Negative-ion lipid profiles of kidney, retina and sciatic nerve from diabetic db/db and control db/m mice

Kidney, retina and sciatic nerve are the tissues damaged in the microvascular complications of diabetes: nephropathy, retinopathy and neuropathy. These tissues were taken from db/db mice, which lack a working leptin receptor and become obese and type 2 diabetic, and from lean heterozygous db/m controls. Lipids were measured by reversed-phase LC-MS in negative ion mode, which mainly detects phospholipids, cardiolipins and free fatty acids.

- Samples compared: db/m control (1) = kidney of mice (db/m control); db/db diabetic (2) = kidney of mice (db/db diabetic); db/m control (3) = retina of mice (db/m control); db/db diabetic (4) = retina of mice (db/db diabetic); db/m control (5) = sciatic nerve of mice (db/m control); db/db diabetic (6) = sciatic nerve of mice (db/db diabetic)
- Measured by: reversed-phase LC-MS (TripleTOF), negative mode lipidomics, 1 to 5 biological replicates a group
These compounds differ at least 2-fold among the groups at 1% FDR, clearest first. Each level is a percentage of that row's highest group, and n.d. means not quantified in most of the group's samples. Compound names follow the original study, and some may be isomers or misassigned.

Molecule,db/m control (1),db/db diabetic (2),db/m control (3),db/db diabetic (4),db/m control (5),db/db diabetic (6)
PS 44:12,<1,<1,100,82,3,4
PI 36:1,<1,2,81,73,47,100
PS 44:11,<1,<1,100,68,6,7
PE 42:1,<1,<1,<1,<1,76,100
PC 42:1,<1,<1,<1,<1,82,100
PE P-36:2,<1,<1,<1,1,88,100
PE P-36:1,<1,<1,3,3,90,100
PC 40:1,<1,<1,<1,<1,69,100
PC 44:12,3,3,100,90,1,1
PE 44:12,2,2,100,88,2,3
PA 38:1,<1,<1,<1,1,77,100
PC 42:2,<1,<1,<1,<1,68,100
PC 38:1,2,2,13,9,78,100
PE 40:1,<1,<1,<1,<1,70,100
PS 40:2,1,1,1,1,100,98
PC 44:11,4,4,100,84,1,2
PC 40:2,1,1,2,2,73,100
PI 40:7,<1,<1,100,67,<1,2
PC 39:1,<1,<1,2,2,74,100
PE 41:1,<1,<1,<1,<1,71,100
PE P-34:2,3,3,5,6,97,100
PE P-32:1,3,2,6,9,100,79
PE P-34:1,4,3,6,5,100,90
LPE 18:1,7,8,2,2,100,74
PS 40:4,2,6,100,71,26,39
PA 36:1,<1,<1,3,4,100,59
CL 72:1,3,2,5,3,62,100
PE 42:2,3,<1,1,1,87,100
PC 42:3,1,2,2,2,63,100
PE P-36:3,4,5,15,12,70,100
PC 44:2,<1,<1,4,3,90,100
PG 38:4,4,2,100,80,3,6
PS 36:2,5,4,5,5,84,100
PC 35:1,2,6,18,20,93,100
CL 76:1,6,1,4,6,75,100
PC 40:6,15,10,100,82,5,5
PS 40:6,8,5,100,90,7,11
PE 35:1,5,3,6,6,76,100
PE P-40:1,3,2,4,2,100,77
PI 34:1,8,5,100,83,8,11
PI 38:5,3,6,100,69,11,12
PE 44:1,<1,<1,2,<1,78,100
PC 32:1,5,4,24,25,80,100
PE 40:2,3,1,3,5,93,100
PE 36:1,6,8,38,30,93,100
PS 38:1,4,2,11,6,67,100
PE 36:2,11,11,6,8,99,100
PE 40:6,14,10,100,76,8,9
PS 36:1,7,7,10,9,73,100
PC 36:1,8,10,100,81,66,89
PC 34:1,8,9,46,40,88,100
PG 44:12,100,35,27,22,4,5
PS 39:1,<1,2,12,8,87,100
PC 41:2,1,1,2,2,54,100
PI 36:4,3,5,100,78,9,7
PC 43:2,4,1,4,2,80,100
PE 42:9,8,8,100,95,9,13
CL 68:1,2,2,4,4,86,100
PS 38:2,4,3,35,27,76,100
PS 42:10,1,2,68,100,11,15
LPE 24:0,1,2,8,11,100,99
PC 46:1,<1,10,8,3,87,100
PC 44:4,6,4,3,4,86,100
CL 86:13,<1,10,84,100,41,77
PS 42:1,4,1,4,7,86,100
FA 24:0,9,4,29,20,84,100
PG 34:1,22,23,100,83,9,9
PE P-40:4,8,6,100,82,48,39
PE 33:1,3,2,5,3,100,62
CL 78:1,6,5,24,13,83,100
PE 38:1,9,5,28,20,87,100
PA 34:1,1,2,8,5,100,66
PE 35:2,11,7,5,4,93,100
PC 40:5,13,15,100,70,6,9
PE P-38:2,5,8,24,25,77,100
PG 36:1,11,6,42,33,60,100
CL 72:3,13,8,3,4,100,100
PE 40:5,17,12,100,86,12,15
PI 38:4,6,9,100,63,20,22
FA 24:1,18,17,7,10,90,100
PS 42:6,<1,9,73,60,53,100
PC 42:11,12,15,97,100,2,4
PE 44:10,4,4,100,53,12,19
PC 40:9,8,9,100,79,22,23
PE 36:0,7,9,73,64,100,100
PE 42:8,6,8,100,74,15,22
LPE 16:1,27,16,6,4,100,72
PE 32:1,11,6,15,23,100,100
PC 44:3,7,2,4,2,79,100
PE 39:1,10,4,6,5,73,100
PS 40:1,3,2,4,3,67,100
PE P-36:4,25,33,100,97,16,17
PS 40:5,12,8,100,85,26,49
CL 66:1,10,6,11,21,76,100
PI 36:3,5,10,100,67,21,23
PG 36:0,16,11,100,85,58,85
PE 44:2,2,3,5,2,70,100
PS 36:3,7,12,14,13,63,100
PC 42:4,4,5,15,10,72,100
PA 40:5,4,4,100,54,8,13
PS 40:3,14,3,25,9,77,100
PE P-40:5,15,13,100,81,50,82
PC 30:0,11,9,43,45,87,100
CL 70:5,18,17,8,12,68,100
PE 40:4,16,16,100,81,13,16
PE P-42:5,12,8,100,85,81,80
CL 70:1,4,2,15,14,100,71
PC 28:0,7,5,24,40,90,100
PE 42:3,4,6,14,7,85,100
PE P-42:4,7,8,74,51,100,83
PE P-33:1,2,2,3,4,100,91
PI 38:6,7,10,92,100,20,18
PE 38:4,83,100,48,43,13,14
PA 42:1,7,4,8,8,100,89
PA 35:1,2,3,29,18,86,100
PE P-34:0,12,11,100,66,76,67
PE 33:2,9,6,5,11,100,90
PG 36:4,14,10,100,95,9,15
PI 38:3,9,10,100,70,54,63
PE P-40:2,3,3,13,8,100,82
LPE 22:4,9,3,23,31,100,67
PC 46:5,11,2,31,9,57,100
PC 37:1,7,6,29,21,77,100
PC 32:2,11,9,11,22,74,100
PS 40:7,9,9,37,42,43,100
PC 43:4,14,4,7,4,97,100
PC 44:5,9,5,5,10,71,100
PC 35:0,3,5,51,44,61,100
PE P-42:1,4,9,9,8,86,100
PC 33:1,9,10,57,57,97,100
PC 32:0,31,30,100,79,22,27
PE P-40:6,32,23,100,85,17,33
PE 34:1,16,5,9,11,100,82
PE P-42:6,18,11,100,87,28,41
PG 44:11,100,36,52,42,6,6
PA 44:1,5,7,17,9,100,68
PI 40:6,24,15,100,87,15,19
FA 24:2,31,25,13,14,82,100
PI 34:2,9,13,39,34,52,100
PC 42:6,7,15,100,95,53,93
PE 44:3,4,5,7,9,55,100
PE 34:3,19,16,12,17,78,100
PA 38:3,15,13,9,6,100,100
PS 34:1,28,18,14,19,80,100
PC 40:7,27,30,100,88,17,21
PS 40:8,6,11,100,55,26,60
PE 42:7,16,11,67,69,57,100
PE 35:3,15,21,12,10,91,100
PI 36:2,10,15,15,16,79,100
PC 24:6,20,2,100,24,4,7
PE 36:5,100,63,18,13,12,14
PE P-38:4,25,34,100,90,29,34
PG 36:2,36,36,100,81,17,27
PA 36:2,6,6,9,5,100,66
CL 74:9,100,66,19,15,13,15
PE 30:0,16,8,100,76,41,38
PE 32:2,11,13,10,22,100,92
PS 38:3,21,21,100,99,32,41
PC 42:10,29,55,100,70,15,15
PE P-32:0,17,15,100,57,56,36
PA 39:0,9,3,34,23,92,100
LPE 20:1,16,17,9,14,100,69
LPE 16:0,100,65,27,11,90,70
PC 46:4,3,9,17,17,83,100
PE 32:0,26,21,100,59,9,12
FA 18:0,20,21,100,80,42,60
PE 42:6,10,9,100,83,31,41
PE 38:6,34,56,100,82,23,27
CL 78:5,88,100,69,67,23,30
PE 38:5,81,100,69,55,22,22
FA 16:0,20,21,100,75,47,66
PC 42:5,9,10,45,23,40,100
CL 66:3,17,19,11,34,100,92
PA 40:4,7,8,100,71,35,35
PS 36:4,79,100,27,25,14,14
PE P-38:5,30,29,100,95,69,84
CL 78:13,100,83,22,17,18,25
PC 41:6,17,10,100,54,66,75
PE P-38:3,25,32,97,100,53,62
PS 36:5,97,100,18,14,10,8
PE P-38:6,37,29,100,70,25,32
CL 72:5,17,21,100,70,11,16
CL 82:5,13,19,100,65,45,55
CL 74:7,80,100,26,27,34,82
PS 46:10,29,18,100,73,22,19
FA 18:1,26,32,37,32,79,100
PE 36:6,100,64,51,39,11,17
PC 33:0,14,20,55,50,65,100
PS 34:2,27,30,14,29,90,100
PC 40:3,15,19,39,15,82,100
PE 36:4,86,100,30,27,31,84
PE 38:7,100,72,23,22,24,32
LPE 22:6,64,47,100,57,23,20
PS 42:5,100,80,95,80,34,37
PC 38:6,100,80,95,80,34,37
PE 37:1,20,14,15,16,100,89
CL 74:11,100,79,56,33,14,25
CL 76:7,98,100,21,13,29,36
PE 39:6,32,20,100,80,24,42
PE 40:3,22,24,86,100,62,73
FA 20:0,25,31,100,81,39,56
PG 34:2,99,100,60,80,12,17
LPE 18:0,100,51,32,17,23,26
PE 38:3,89,100,82,74,34,38
PC 38:5,49,44,100,46,18,19
LPE 20:4,100,96,31,31,25,20
PE 37:4,100,99,19,18,26,33
PE 42:11,26,30,100,93,28,31
PG 40:8,100,49,14,16,12,20
PS 38:6,100,74,29,30,20,25
PG 38:6,34,25,100,73,56,89
PC 31:1,19,13,15,20,100,97
PC 35:2,32,20,30,43,100,83
PC 42:9,19,34,100,58,13,32
LPE 20:5,100,45,11,13,9,8
PE 42:10,36,37,77,100,31,46
PG 36:3,25,40,100,69,26,42
PC 33:2,23,30,35,38,55,100
PC 40:4,24,28,88,100,91,95
PC 29:0,29,20,100,80,68,89
CL 80:7,100,58,20,28,19,29
CL 70:7,35,27,26,31,78,100
PI 40:5,37,28,100,64,38,71
CL 78:4,100,93,99,75,33,53
PS 38:4,57,54,100,94,42,42
Arachidonic acid,48,47,100,81,44,47
PG 40:7,100,39,22,33,26,26
PC 36:4,85,100,78,73,48,71
PA 40:6,46,43,100,77,53,58
PC 40:8,82,100,63,42,49,59
PC 39:6,43,52,100,85,41,67
CL 72:7,100,97,98,58,47,60

Retina stands apart through species carrying two docosahexaenoic acid chains, such as PS 44:12, PC 44:12 and PE 44:12, a hallmark of photoreceptor outer-segment membranes. Sciatic nerve is marked by saturated and monounsaturated very-long-chain PC and PE and by plasmalogen PE such as PE P-36:1 and P-36:2, in keeping with its myelin. A few highly unsaturated species such as PE 36:5 and PS 36:4 peak in kidney.